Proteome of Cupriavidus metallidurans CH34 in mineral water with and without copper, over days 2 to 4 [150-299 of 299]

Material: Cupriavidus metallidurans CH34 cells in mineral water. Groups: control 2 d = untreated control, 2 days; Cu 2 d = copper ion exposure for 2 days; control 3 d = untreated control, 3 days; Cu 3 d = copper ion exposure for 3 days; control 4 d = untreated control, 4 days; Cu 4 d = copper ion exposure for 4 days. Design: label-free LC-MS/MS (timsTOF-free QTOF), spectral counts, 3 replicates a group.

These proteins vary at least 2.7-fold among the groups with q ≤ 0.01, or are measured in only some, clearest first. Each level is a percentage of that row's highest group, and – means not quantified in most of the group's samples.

• Rmet_4870 – Glutamate carboxypeptidase, metallopeptidase [Q1LDP4] | control 2 d = 91, Cu 2 d = 30, control 3 d = 100, Cu 3 d = 22, control 4 d = 98, Cu 4 d = 21
• silA – SilA, pump of the three components proton antiporter cation efflux system involved in silver, copper resistance [Q58AF4] | control 2 d = –, Cu 2 d = 53, control 3 d = –, Cu 3 d = 100, control 4 d = 9, Cu 4 d = 69
• Rmet_5405 – DUF2092 domain-containing protein [Q1LC62] | control 2 d = 100, Cu 2 d = 8, control 3 d = 100, Cu 3 d = –, control 4 d = 96, Cu 4 d = –
• glcF – Glycolate oxidase iron-sulfur subunit [Q1LJ74] | control 2 d = 100, Cu 2 d = 19, control 3 d = 64, Cu 3 d = 19, control 4 d = 48, Cu 4 d = 27
• silB – SilB,Silver efflux protein, MFP component of the three components proton antiporter metal efflux system [Q58AF3] | control 2 d = 40, Cu 2 d = 63, control 3 d = 26, Cu 3 d = 89, control 4 d = 13, Cu 4 d = 100
• rpsL – Small ribosomal subunit protein uS12 [Q1LI27] | control 2 d = 61, Cu 2 d = 100, control 3 d = 39, Cu 3 d = 93, control 4 d = 32, Cu 4 d = 86
• Rmet_0564 – DUF3141 domain-containing protein [Q1LQX6] | control 2 d = 24, Cu 2 d = 95, control 3 d = 18, Cu 3 d = 100, control 4 d = 18, Cu 4 d = 93
• rhsA – Rhs-related transmembrane protein [Q1L9Q4] | control 2 d = 100, Cu 2 d = –, control 3 d = 100, Cu 3 d = 21, control 4 d = 93, Cu 4 d = 20
• rplM – Large ribosomal subunit protein uL13 [Q1LRD0] | control 2 d = 53, Cu 2 d = 73, control 3 d = 33, Cu 3 d = 90, control 4 d = 32, Cu 4 d = 100
• glmU – Bifunctional protein GlmU [Q1LS04] | control 2 d = 32, Cu 2 d = 100, control 3 d = 26, Cu 3 d = 89, control 4 d = 27, Cu 4 d = 93
• leuC – 3-isopropylmalate dehydratase large subunit [Q1LKH4] | control 2 d = 54, Cu 2 d = 100, control 3 d = 43, Cu 3 d = 96, control 4 d = 32, Cu 4 d = 99
• Rmet_1570 – DUF1993 domain-containing protein [Q1LN23] | control 2 d = 54, Cu 2 d = 90, control 3 d = 18, Cu 3 d = 100, control 4 d = 28, Cu 4 d = 96
• Rmet_3380 – Ca2+ sensor (EF-Hand superfamily) [Q1LHX4] | control 2 d = 100, Cu 2 d = 29, control 3 d = 74, Cu 3 d = 26, control 4 d = 59, Cu 4 d = 21
• Rmet_5124 – Phasin domain-containing protein [Q1LCZ3] | control 2 d = 95, Cu 2 d = 100, control 3 d = 39, Cu 3 d = 88, control 4 d = 30, Cu 4 d = 74
• rpsH – Small ribosomal subunit protein uS8 [Q1LI51] | control 2 d = 59, Cu 2 d = 100, control 3 d = 37, Cu 3 d = 89, control 4 d = 36, Cu 4 d = 89
• Rmet_5354 – DUF3300 domain-containing protein [Q1LCB3] | control 2 d = 100, Cu 2 d = 37, control 3 d = 97, Cu 3 d = 14, control 4 d = 87, Cu 4 d = 18
• pstS – Phosphate-binding protein PstS [Q1LLB2] | control 2 d = 39, Cu 2 d = 100, control 3 d = 35, Cu 3 d = 73, control 4 d = 42, Cu 4 d = 80
• rpsR – Small ribosomal subunit protein bS18 [Q1LLX0] | control 2 d = 52, Cu 2 d = 100, control 3 d = 35, Cu 3 d = 76, control 4 d = 25, Cu 4 d = 89
• Rmet_0385 – Acyl-CoA dehydrogenase [Q1LRF5] | control 2 d = 34, Cu 2 d = 64, control 3 d = 33, Cu 3 d = 100, control 4 d = 39, Cu 4 d = 87
• rplX – Large ribosomal subunit protein uL24 [Q1LI48] | control 2 d = 52, Cu 2 d = 82, control 3 d = 36, Cu 3 d = 100, control 4 d = 39, Cu 4 d = 95
• rpsI – Small ribosomal subunit protein uS9 [Q1LRC9] | control 2 d = 56, Cu 2 d = 91, control 3 d = 41, Cu 3 d = 91, control 4 d = 34, Cu 4 d = 100
• Rmet_6090 – Histone-like bacterial DNA-binding protein (Bph2) [Q1LA77] | control 2 d = 58, Cu 2 d = 23, control 3 d = 81, Cu 3 d = 35, control 4 d = 100, Cu 4 d = 32
• Rmet_4584 – Amino acid ABC transporter permease [Q1LEI0] | control 2 d = 100, Cu 2 d = –, control 3 d = 11, Cu 3 d = –, control 4 d = –, Cu 4 d = –
• Rmet_1971 – Uncharacterized protein [Q1LLX6] | control 2 d = 91, Cu 2 d = 30, control 3 d = 82, Cu 3 d = 30, control 4 d = 100, Cu 4 d = 20
• gstN – Glutathione s-transferase protein [Q1LK62] | control 2 d = 18, Cu 2 d = 99, control 3 d = –, Cu 3 d = 89, control 4 d = –, Cu 4 d = 100
• hypF2 – Carbamoyltransferase HypF [Q1LN56] | control 2 d = 65, Cu 2 d = 96, control 3 d = 41, Cu 3 d = 76, control 4 d = 29, Cu 4 d = 100
• csp – Cold-shock DNA-binding protein family [Q1LAZ9] | control 2 d = 100, Cu 2 d = 34, control 3 d = 73, Cu 3 d = 29, control 4 d = 74, Cu 4 d = 32
• Rmet_1600 – NAD(P)/FAD-dependent oxidoreductase [Q1LMZ3] | control 2 d = 89, Cu 2 d = 41, control 3 d = 92, Cu 3 d = 36, control 4 d = 100, Cu 4 d = 31
• Rmet_2243 – Uncharacterized protein [Q1LL54] | control 2 d = 89, Cu 2 d = 60, control 3 d = 71, Cu 3 d = 28, control 4 d = 100, Cu 4 d = 33
• gstF – Glutathione s-transferase transmembrane protein [Q1LKE8] | control 2 d = 14, Cu 2 d = 61, control 3 d = –, Cu 3 d = 87, control 4 d = –, Cu 4 d = 100
• rpsU1 – Small ribosomal subunit protein bS21A [Q1LKJ4] | control 2 d = 61, Cu 2 d = 100, control 3 d = 36, Cu 3 d = 87, control 4 d = 33, Cu 4 d = 87
• dsbD – Thiol:disulfide interchange protein DsbD [Q1LI66] | control 2 d = 17, Cu 2 d = 100, control 3 d = 43, Cu 3 d = 99, control 4 d = 28, Cu 4 d = 94
• Rmet_5336 – Adenosine specific kinase [Q1LCD1] | control 2 d = 67, Cu 2 d = 25, control 3 d = 58, Cu 3 d = 11, control 4 d = 100, Cu 4 d = 22
• Rmet_4162 – Response regulator, OmpR-family [Q1LFP7] | control 2 d = 32, Cu 2 d = 71, control 3 d = 24, Cu 3 d = 100, control 4 d = 25, Cu 4 d = 80
• nadE – Glutamine-dependent NAD(+) synthetase [Q1LQL0] | control 2 d = 99, Cu 2 d = 18, control 3 d = 100, Cu 3 d = 45, control 4 d = 80, Cu 4 d = 36
• gph – Phosphoglycolate phosphatase [Q1LQI0] | control 2 d = 40, Cu 2 d = 82, control 3 d = 31, Cu 3 d = 78, control 4 d = 16, Cu 4 d = 100
• gdhA – Glutamate dehydrogenase [Q1LRE2] | control 2 d = 36, Cu 2 d = 100, control 3 d = 38, Cu 3 d = 92, control 4 d = 35, Cu 4 d = 84
• bioA – Adenosylmethionine-8-amino-7-oxononanoate aminotransferase [Q1LS76] | control 2 d = 31, Cu 2 d = 100, control 3 d = 28, Cu 3 d = 86, control 4 d = 36, Cu 4 d = 87
• Rmet_4782 – Putative aldo/keto reductase, oxydireductase [Q1LDY2] | control 2 d = 62, Cu 2 d = 23, control 3 d = 74, Cu 3 d = 20, control 4 d = 100, Cu 4 d = 18
• rpsJ – Small ribosomal subunit protein uS10 [Q1LI31] | control 2 d = 54, Cu 2 d = 96, control 3 d = 40, Cu 3 d = 99, control 4 d = 34, Cu 4 d = 100
• Rmet_0267 – SURF1-like protein [Q1LRS3] | control 2 d = 66, Cu 2 d = 19, control 3 d = 86, Cu 3 d = 39, control 4 d = 100, Cu 4 d = 20
• moeA – Molybdopterin molybdenumtransferase [Q1LLY3] | control 2 d = 88, Cu 2 d = 32, control 3 d = 100, Cu 3 d = 47, control 4 d = 94, Cu 4 d = 46
• cbbP – Phosphoribulokinase [Q1LN81] | control 2 d = 15, Cu 2 d = 59, control 3 d = 16, Cu 3 d = 100, control 4 d = 41, Cu 4 d = 82
• rpmB – Large ribosomal subunit protein bL28 [Q1LJD3] | control 2 d = 50, Cu 2 d = 90, control 3 d = 24, Cu 3 d = 100, control 4 d = 23, Cu 4 d = 82
• der – GTPase Der [Q1LLJ5] | control 2 d = 33, Cu 2 d = 100, control 3 d = 36, Cu 3 d = 99, control 4 d = 30, Cu 4 d = 95
• Rmet_4898 – Putative patatin-like phospholipase [Q1LDL6] | control 2 d = 88, Cu 2 d = 29, control 3 d = 99, Cu 3 d = 43, control 4 d = 100, Cu 4 d = 40
• rpsS – Small ribosomal subunit protein uS19 [Q1LI41] | control 2 d = 65, Cu 2 d = 95, control 3 d = 39, Cu 3 d = 81, control 4 d = 19, Cu 4 d = 100
• rpoN – RNA polymerase sigma-54 factor [Q1LRN7] | control 2 d = 64, Cu 2 d = 85, control 3 d = 45, Cu 3 d = 100, control 4 d = 24, Cu 4 d = 81
• Rmet_2540 – ABC-type transporter, periplasmic component, probable glutamate and aspartate transporter [Q1LKA9] | control 2 d = 95, Cu 2 d = 81, control 3 d = 82, Cu 3 d = 38, control 4 d = 100, Cu 4 d = 35
• Rmet_0687 – Probable lipoprotein transmembrane putative exported protein [Q1LQK3] | control 2 d = 100, Cu 2 d = 26, control 3 d = 93, Cu 3 d = 28, control 4 d = 96, Cu 4 d = 26
• rplL – Large ribosomal subunit protein bL12 [Q1LI19] | control 2 d = 83, Cu 2 d = 100, control 3 d = 53, Cu 3 d = 50, control 4 d = 40, Cu 4 d = 33
• Rmet_2713 – Putative heat shock protein (HslJ-like) [Q1LJU0] | control 2 d = 91, Cu 2 d = 58, control 3 d = 100, Cu 3 d = 45, control 4 d = 92, Cu 4 d = 33
• Rmet_2119 – NADPH:quinone oxidoreductase [Q1LLH8] | control 2 d = 45, Cu 2 d = 93, control 3 d = 40, Cu 3 d = 70, control 4 d = 18, Cu 4 d = 100
• copK – Copper resistance protein K [Q58AD3] | control 2 d = –, Cu 2 d = 17, control 3 d = –, Cu 3 d = 85, control 4 d = –, Cu 4 d = 100
• sodC – Superoxide dismutase [Q1LJP6] | control 2 d = 81, Cu 2 d = 77, control 3 d = 86, Cu 3 d = 33, control 4 d = 100, Cu 4 d = 47
• Rmet_0920 – ABC-type transporter, periplasmic component: HAAT family [Q1LPX0] | control 2 d = 91, Cu 2 d = 49, control 3 d = 100, Cu 3 d = 33, control 4 d = 86, Cu 4 d = 37
• yceI – Polyprenyl-pyrophosphate binding protein [Q1LJ50] | control 2 d = 87, Cu 2 d = 43, control 3 d = 100, Cu 3 d = 38, control 4 d = 94, Cu 4 d = 35
• ymdC – Putative hydrolase [Q1LMD6] | control 2 d = 61, Cu 2 d = 39, control 3 d = 76, Cu 3 d = 39, control 4 d = 100, Cu 4 d = 28
• Rmet_5584 – Transmembrane protein [Q1LBN3] | control 2 d = 89, Cu 2 d = 51, control 3 d = 87, Cu 3 d = 27, control 4 d = 100, Cu 4 d = 36
• Rmet_2373 – Uncharacterized protein [Q1LKS6] | control 2 d = 88, Cu 2 d = 33, control 3 d = 100, Cu 3 d = 33, control 4 d = 72, Cu 4 d = 20
• pgk1 – Phosphoglycerate kinase [Q1LN77] | control 2 d = 47, Cu 2 d = 63, control 3 d = 42, Cu 3 d = 100, control 4 d = 31, Cu 4 d = 84
• Rmet_3730 – FUSC family protein [Q1LGX4] | control 2 d = 95, Cu 2 d = 42, control 3 d = 96, Cu 3 d = 42, control 4 d = 100, Cu 4 d = 21
• czcE – CzcE, involved in Cd(II), Zn(II), Co(II) resistance [Q1LAJ1] | control 2 d = –, Cu 2 d = 23, control 3 d = –, Cu 3 d = 85, control 4 d = –, Cu 4 d = 100
• pdhA – Pyruvate dehydrogenase E1 component subunit alpha [Q1LFS5] | control 2 d = 91, Cu 2 d = 38, control 3 d = 97, Cu 3 d = 34, control 4 d = 100, Cu 4 d = 33
• yggG – Peptidase M48, Ste24p [Q1LJF4] | control 2 d = 93, Cu 2 d = 57, control 3 d = 92, Cu 3 d = 50, control 4 d = 100, Cu 4 d = 32
• Rmet_2248 – Uncharacterized protein [Q1LL49] | control 2 d = 96, Cu 2 d = 43, control 3 d = 96, Cu 3 d = 22, control 4 d = 100, Cu 4 d = 30
• copC1 – CopC Copper resistance protein, ''E set domains'' superfamily CopC Cu(II) binding protein [Q1LA53] | control 2 d = 32, Cu 2 d = 50, control 3 d = 40, Cu 3 d = 90, control 4 d = 34, Cu 4 d = 100
• Rmet_0024 – Carboxypeptidase G2 (CPDG2) [Q1LSG6] | control 2 d = 100, Cu 2 d = 39, control 3 d = 44, Cu 3 d = 32, control 4 d = 28, Cu 4 d = 31
• proB – Glutamate 5-kinase [Q1LIQ1] | control 2 d = 29, Cu 2 d = 88, control 3 d = 59, Cu 3 d = 100, control 4 d = 45, Cu 4 d = 84
• Rmet_4572 – Putative GTP cyclohydrolase II [Q1LEJ2] | control 2 d = 100, Cu 2 d = 22, control 3 d = 100, Cu 3 d = 19, control 4 d = 90, Cu 4 d = 23
• Rmet_1695 – DUF3300 domain-containing protein [Q1LMQ0] | control 2 d = 97, Cu 2 d = 48, control 3 d = 100, Cu 3 d = 32, control 4 d = 97, Cu 4 d = 40
• fdxA – Ferredoxin [Q1LKJ8] | control 2 d = 100, Cu 2 d = 41, control 3 d = 51, Cu 3 d = 30, control 4 d = 58, Cu 4 d = 20
• cbbT1 – Transketolase [Q1LN80] | control 2 d = 27, Cu 2 d = 64, control 3 d = 27, Cu 3 d = 100, control 4 d = 28, Cu 4 d = 100
• pilF – Type IV pilus biogenesis protein PilF [Q1LLI9] | control 2 d = 45, Cu 2 d = 34, control 3 d = 100, Cu 3 d = 17, control 4 d = 64, Cu 4 d = 27
• Rmet_4890 – M20_dimer domain-containing protein [Q1LDM4] | control 2 d = 66, Cu 2 d = 41, control 3 d = 87, Cu 3 d = 38, control 4 d = 100, Cu 4 d = 35
• Rmet_0819 – Putative acyl-CoA transferase/carnitine dehydratase [Q1LQ71] | control 2 d = 84, Cu 2 d = 38, control 3 d = 100, Cu 3 d = 36, control 4 d = 96, Cu 4 d = 54
• parB – Exonuclease involved in chromosome partitioning ParB [Q1LHK1] | control 2 d = 48, Cu 2 d = 87, control 3 d = 49, Cu 3 d = 100, control 4 d = 37, Cu 4 d = 98
• rpsF – Small ribosomal subunit protein bS6 [Q1LLW8] | control 2 d = 48, Cu 2 d = 100, control 3 d = 37, Cu 3 d = 90, control 4 d = 29, Cu 4 d = 82
• Rmet_5433 – Short-chain alcohol dehydrogenase/3-hydroxy-2-methylbutyryl-CoA dehydrogenase [Q1LC34] | control 2 d = 20, Cu 2 d = 80, control 3 d = 30, Cu 3 d = 81, control 4 d = 19, Cu 4 d = 100
• rpmE2 – Large ribosomal subunit protein bL31B [Q1LLG0] | control 2 d = 100, Cu 2 d = 81, control 3 d = 50, Cu 3 d = 56, control 4 d = 24, Cu 4 d = 53
• cbbG1 – Glyceraldehyde-3-phosphate dehydrogenase [Q1LN78] | control 2 d = 37, Cu 2 d = 90, control 3 d = 44, Cu 3 d = 98, control 4 d = 38, Cu 4 d = 100
• Rmet_0895 – Putative ABC-type tungstate transport system, permease component [Q1LPZ5] | control 2 d = 63, Cu 2 d = 100, control 3 d = 51, Cu 3 d = 60, control 4 d = 26, Cu 4 d = 59
• copH – CopH involved in Cu(II)/Cu(I) resistance (CzcE-like protein) up with Mn [Q58AE5] | control 2 d = –, Cu 2 d = 35, control 3 d = –, Cu 3 d = 99, control 4 d = –, Cu 4 d = 100
• Rmet_1207 – 4Fe-4S ferredoxin, iron-sulfur binding protein [Q1LP33] | control 2 d = 100, Cu 2 d = 28, control 3 d = 84, Cu 3 d = 43, control 4 d = 90, Cu 4 d = 41
• Rmet_4945 – PRC domain-containing protein [Q1LDG9] | control 2 d = 84, Cu 2 d = 54, control 3 d = 85, Cu 3 d = 47, control 4 d = 100, Cu 4 d = 30
• Rmet_1705 – DUF5666 domain-containing protein [Q1LMP0] | control 2 d = 100, Cu 2 d = 74, control 3 d = 96, Cu 3 d = 36, control 4 d = 100, Cu 4 d = 38
• Rmet_3070 – Outer membrane lipoprotein [Q1LIT4] | control 2 d = 30, Cu 2 d = 100, control 3 d = 45, Cu 3 d = 79, control 4 d = 42, Cu 4 d = 64
• Rmet_0758 – Alkylhydroperoxidase AhpD core:Uncharacterized peroxidase-related protein [Q1LQD2] | control 2 d = 53, Cu 2 d = 100, control 3 d = 32, Cu 3 d = 99, control 4 d = 38, Cu 4 d = 93
• Rmet_2948 – L-carnitine dehydratase/bile acid-inducible protein F [Q1LJ55] | control 2 d = 50, Cu 2 d = 95, control 3 d = 32, Cu 3 d = 100, control 4 d = 23, Cu 4 d = 81
• pldB – Lysophospholipase [Q1LHI2] | control 2 d = 78, Cu 2 d = 33, control 3 d = 100, Cu 3 d = 41, control 4 d = 96, Cu 4 d = 63
• Rmet_0177 – Putative NAD-dependent epimerase/dehydratase [Q1LS13] | control 2 d = 100, Cu 2 d = 52, control 3 d = 86, Cu 3 d = 33, control 4 d = 84, Cu 4 d = 39
• Rmet_5786 – Beta-lactamase family protein [Q1LB31] | control 2 d = 36, Cu 2 d = 74, control 3 d = 37, Cu 3 d = 68, control 4 d = 44, Cu 4 d = 100
• rpsQ – Small ribosomal subunit protein uS17 [Q1LI46] | control 2 d = 56, Cu 2 d = 97, control 3 d = 37, Cu 3 d = 100, control 4 d = 38, Cu 4 d = 89
• Rmet_0877 – DUF4136 domain-containing protein [Q1LQ13] | control 2 d = 61, Cu 2 d = 28, control 3 d = 76, Cu 3 d = 37, control 4 d = 100, Cu 4 d = 72
• Rmet_2985 – Putative barstar (Ribonuclease inhibitor) [Q1LJ18] | control 2 d = 68, Cu 2 d = 32, control 3 d = 98, Cu 3 d = 38, control 4 d = 100, Cu 4 d = 37
• bhmT – Homocysteine S-methyltransferase [Q1LSA3] | control 2 d = 44, Cu 2 d = 89, control 3 d = 34, Cu 3 d = 68, control 4 d = 22, Cu 4 d = 100
• dfp – Coenzyme A biosynthesis bifunctional protein CoaBC [Q1LJB6] | control 2 d = 100, Cu 2 d = 29, control 3 d = 78, Cu 3 d = 36, control 4 d = 84, Cu 4 d = 52
• rpsT – Small ribosomal subunit protein bS20 [Q1LJ99] | control 2 d = 82, Cu 2 d = 84, control 3 d = 60, Cu 3 d = 96, control 4 d = 37, Cu 4 d = 100
• soxY – Sulfur oxidation protein (SoxY) [Q1LHT1] | control 2 d = 91, Cu 2 d = 62, control 3 d = 84, Cu 3 d = 43, control 4 d = 100, Cu 4 d = 35
• icmF – Fused isobutyryl-CoA mutase [Q1LRY0] | control 2 d = 69, Cu 2 d = 93, control 3 d = 51, Cu 3 d = 98, control 4 d = 32, Cu 4 d = 100
• phoB – Phosphate regulon transcriptional regulatory protein PhoB [Q1LLB7] | control 2 d = 53, Cu 2 d = 100, control 3 d = 49, Cu 3 d = 88, control 4 d = 36, Cu 4 d = 75
• Rmet_3561 – DUF4390 domain-containing protein [Q1LHE3] | control 2 d = 90, Cu 2 d = 34, control 3 d = 86, Cu 3 d = 34, control 4 d = 100, Cu 4 d = 33
• iorA – Isoquinoline 1-oxidoreductase subunit alpha [Q1LQU6] | control 2 d = 78, Cu 2 d = 30, control 3 d = 100, Cu 3 d = 30, control 4 d = 83, Cu 4 d = 30
• Rmet_0545 – Alcohol dehydrogenase, zinc-containing [Q1LQZ5] | control 2 d = 48, Cu 2 d = 86, control 3 d = 35, Cu 3 d = 100, control 4 d = 43, Cu 4 d = 94
• greA – Transcription elongation factor GreA [Q1LLA5] | control 2 d = 34, Cu 2 d = 100, control 3 d = 40, Cu 3 d = 96, control 4 d = 25, Cu 4 d = 74
• Rmet_0338 – Beta-lactamase-like protein [Q1LRK2] | control 2 d = 77, Cu 2 d = 35, control 3 d = 71, Cu 3 d = 26, control 4 d = 100, Cu 4 d = 26
• Rmet_0377 – DUF502 domain-containing protein [Q1LRG3] | control 2 d = 38, Cu 2 d = 100, control 3 d = 57, Cu 3 d = 84, control 4 d = 30, Cu 4 d = 90
• polA – DNA polymerase I [Q1LK25] | control 2 d = 95, Cu 2 d = 32, control 3 d = 100, Cu 3 d = 54, control 4 d = 73, Cu 4 d = 51
• purU – Formyltetrahydrofolate deformylase [Q1LL61] | control 2 d = 30, Cu 2 d = 100, control 3 d = 39, Cu 3 d = 100, control 4 d = 36, Cu 4 d = 96
• Rmet_3905 – UPF0229 protein Rmet_3905 [Q1LGF3] | control 2 d = 46, Cu 2 d = 90, control 3 d = 46, Cu 3 d = 100, control 4 d = 37, Cu 4 d = 100
• Rmet_2820 – ABC-type transporter, periplasmic component: HAAT family [Q1LJI3] | control 2 d = 71, Cu 2 d = 29, control 3 d = 77, Cu 3 d = 30, control 4 d = 100, Cu 4 d = 29
• copR1 – CopR regulator from the two components sensor/regulator family involved in Cu(II)/Cu(I) resistance [Q58AD5] | control 2 d = 31, Cu 2 d = 94, control 3 d = 38, Cu 3 d = 94, control 4 d = 40, Cu 4 d = 100
• Rmet_3075 – DUF2147 domain-containing protein [Q1LIS9] | control 2 d = 100, Cu 2 d = 48, control 3 d = 85, Cu 3 d = 43, control 4 d = 80, Cu 4 d = 34
• lolA – Outer-membrane lipoprotein carrier protein [Q1LQK4] | control 2 d = 91, Cu 2 d = 61, control 3 d = 100, Cu 3 d = 51, control 4 d = 91, Cu 4 d = 35
• Rmet_0192 – Putative type-4 fimbrial biogenesis pilY1-related protein [Q1LRZ8] | control 2 d = 50, Cu 2 d = 100, control 3 d = 38, Cu 3 d = 99, control 4 d = 27, Cu 4 d = 96
• glcE – Glycolate oxidase FAD binding subunit [Q1LJ75] | control 2 d = 54, Cu 2 d = 29, control 3 d = 100, Cu 3 d = 29, control 4 d = 68, Cu 4 d = 41
• Rmet_3537 – Putative histone-lysine N-methyltransferase [Q1LHG7] | control 2 d = 100, Cu 2 d = 30, control 3 d = 82, Cu 3 d = 39, control 4 d = 86, Cu 4 d = 36
• Rmet_3946 – DUF3300 domain-containing protein [Q1LGB2] | control 2 d = 100, Cu 2 d = 57, control 3 d = 91, Cu 3 d = 31, control 4 d = 86, Cu 4 d = 29
• Rmet_1452 – Putative phosphoenolpyruvate synthase regulatory protein [Q1LNE1] | control 2 d = 34, Cu 2 d = 100, control 3 d = 43, Cu 3 d = 99, control 4 d = 26, Cu 4 d = 87
• Rmet_2640 – Putative outer membrane biogenesis protein (YhjG-like) [Q1LK09] | control 2 d = 100, Cu 2 d = 41, control 3 d = 47, Cu 3 d = 33, control 4 d = 49, Cu 4 d = 27
• nirS – Nitrite reductase (Cytochrome cd1) (Cytochrome oxidase) (Hydroxylamine reductase) [Q1LII2] | control 2 d = 50, Cu 2 d = 100, control 3 d = 42, Cu 3 d = 89, control 4 d = 34, Cu 4 d = 88
• nrdJ – Vitamin B12-dependent ribonucleotide reductase [Q1LLG7] | control 2 d = 40, Cu 2 d = 86, control 3 d = 35, Cu 3 d = 93, control 4 d = 37, Cu 4 d = 100
• Rmet_0110 – HAD-superfamily hydrolase, subfamily IA [Q1LS80] | control 2 d = 49, Cu 2 d = 100, control 3 d = 28, Cu 3 d = 95, control 4 d = 28, Cu 4 d = 86
• Rmet_4357 – Transcriptional regulator, HTH GntR [Q1LF54] | control 2 d = 78, Cu 2 d = 59, control 3 d = 100, Cu 3 d = 30, control 4 d = 68, Cu 4 d = 29
• Rmet_5267 – Putative alpha/beta hydrolase putative prolyl aminopeptidase [Q1LCK0] | control 2 d = 95, Cu 2 d = 43, control 3 d = 100, Cu 3 d = 37, control 4 d = 93, Cu 4 d = 29
• glpQ – Putative glycerophosphoryl diester phosphodiesterase, periplasmic protein [Q1LRB5] | control 2 d = 62, Cu 2 d = 50, control 3 d = 93, Cu 3 d = 44, control 4 d = 100, Cu 4 d = 36
• patR – Transcriptional regulatory protein with helix-turn-helix motif, Fis-type (Belongs to CMGI-2) [Q1LNT6] | control 2 d = 99, Cu 2 d = 35, control 3 d = 100, Cu 3 d = 39, control 4 d = 91, Cu 4 d = 39
• serB2 – Phosphoserine phosphatase [Q1LJ90] | control 2 d = 44, Cu 2 d = 75, control 3 d = 36, Cu 3 d = 90, control 4 d = 39, Cu 4 d = 100
• Rmet_1047 – CP_ATPgrasp_1 domain-containing protein [Q1LPJ3] | control 2 d = 38, Cu 2 d = 100, control 3 d = 57, Cu 3 d = 94, control 4 d = 35, Cu 4 d = 84
• Rmet_3815 – L,D-TPase catalytic domain-containing protein [Q1LGP1] | control 2 d = 100, Cu 2 d = 35, control 3 d = 67, Cu 3 d = 40, control 4 d = 84, Cu 4 d = 42
• phnD – Phosphonate/organophosphate ester transporter subunit periplasmic binding component of ABC superfamily [Q1LQB6] | control 2 d = 15, Cu 2 d = 100, control 3 d = –, Cu 3 d = 76, control 4 d = –, Cu 4 d = 62
• fieF – Cation Diffusion Factor, metal efflux system component [Q1LHU8] | control 2 d = 88, Cu 2 d = 48, control 3 d = 100, Cu 3 d = 37, control 4 d = 93, Cu 4 d = 48
• Rmet_0607 – Hydroxymethylglutaryl-CoA lyase [Q1LQT3] | control 2 d = 100, Cu 2 d = 56, control 3 d = 76, Cu 3 d = 37, control 4 d = 71, Cu 4 d = 40
• acxA – Acetone carboxylase beta subunit [Q1LFV4] | control 2 d = –, Cu 2 d = 12, control 3 d = –, Cu 3 d = 100, control 4 d = –, Cu 4 d = 36
• phaC3 – Poly-beta-hydroxybutyrate (PHB) polymerase / polyhydroxyalkanoic acid (PHA) synthase [Q1LCZ5] | control 2 d = –, Cu 2 d = 100, control 3 d = –, Cu 3 d = 88, control 4 d = –, Cu 4 d = 57
• Rmet_0214 – Long-chain-fatty-acid--CoA ligase (Long-chain acyl-CoA synthetase) [Q1LRX6] | control 2 d = 100, Cu 2 d = –, control 3 d = 93, Cu 3 d = –, control 4 d = 54, Cu 4 d = –
• thiC – Phosphomethylpyrimidine synthase [Q1LS28] | control 2 d = –, Cu 2 d = 86, control 3 d = –, Cu 3 d = 100, control 4 d = –, Cu 4 d = 79
• Rmet_2155 – Cytochrome c family protein [Q1LLE2] | control 2 d = –, Cu 2 d = 100, control 3 d = –, Cu 3 d = 75, control 4 d = –, Cu 4 d = 72
• Rmet_0147 – Peptidase family M48 [Q1LS43] | control 2 d = 62, Cu 2 d = –, control 3 d = 100, Cu 3 d = –, control 4 d = 58, Cu 4 d = –
• Rmet_4575 – Acyl-CoA dehydrogenase-like protein [Q1LEI9] | control 2 d = –, Cu 2 d = 100, control 3 d = –, Cu 3 d = 93, control 4 d = –, Cu 4 d = 82
• hoxX – Hydrogenase maturation factor hoxX [Q1LN52] | control 2 d = –, Cu 2 d = 88, control 3 d = –, Cu 3 d = 100, control 4 d = –, Cu 4 d = 76
• Rmet_4362 – ATP-grasp domain-containing protein [Q1LF49] | control 2 d = –, Cu 2 d = 81, control 3 d = –, Cu 3 d = 63, control 4 d = –, Cu 4 d = 100
• agrR – DNA-binding response regulator in two-component regulatory system with AgrS [Q1LMJ6] | control 2 d = –, Cu 2 d = –, control 3 d = –, Cu 3 d = 100, control 4 d = –, Cu 4 d = 65
• Rmet_0980 – Lipoprotein transmembrane [Q1LPR0] | control 2 d = 89, Cu 2 d = –, control 3 d = 85, Cu 3 d = –, control 4 d = 100, Cu 4 d = –
• Rmet_3424 – Cytochrome c551/c552 h16_A3570 [Q1LHT0] | control 2 d = 100, Cu 2 d = –, control 3 d = 67, Cu 3 d = –, control 4 d = 56, Cu 4 d = –
• pilL2 – Histidine kinase [Q1LQL7] | control 2 d = –, Cu 2 d = 100, control 3 d = –, Cu 3 d = 98, control 4 d = –, Cu 4 d = 89
• paaK – Phenylacetate--CoA ligase [Q1LRX0] | control 2 d = 97, Cu 2 d = –, control 3 d = 100, Cu 3 d = –, control 4 d = 66, Cu 4 d = –
• hoxW – ((NiFe) hydrogenase C-terminal protease) [Q1LN67] | control 2 d = –, Cu 2 d = 100, control 3 d = –, Cu 3 d = 99, control 4 d = –, Cu 4 d = 90
• pilJ – Type IV pilus transmembrane protein PilJ [Q1LQL8] | control 2 d = –, Cu 2 d = 100, control 3 d = –, Cu 3 d = 93, control 4 d = –, Cu 4 d = 86
• Rmet_3153 – ABC-type branched-chain amino acid transport system, periplasmic component [Q1LIK1] | control 2 d = –, Cu 2 d = 100, control 3 d = –, Cu 3 d = 90, control 4 d = –, Cu 4 d = 89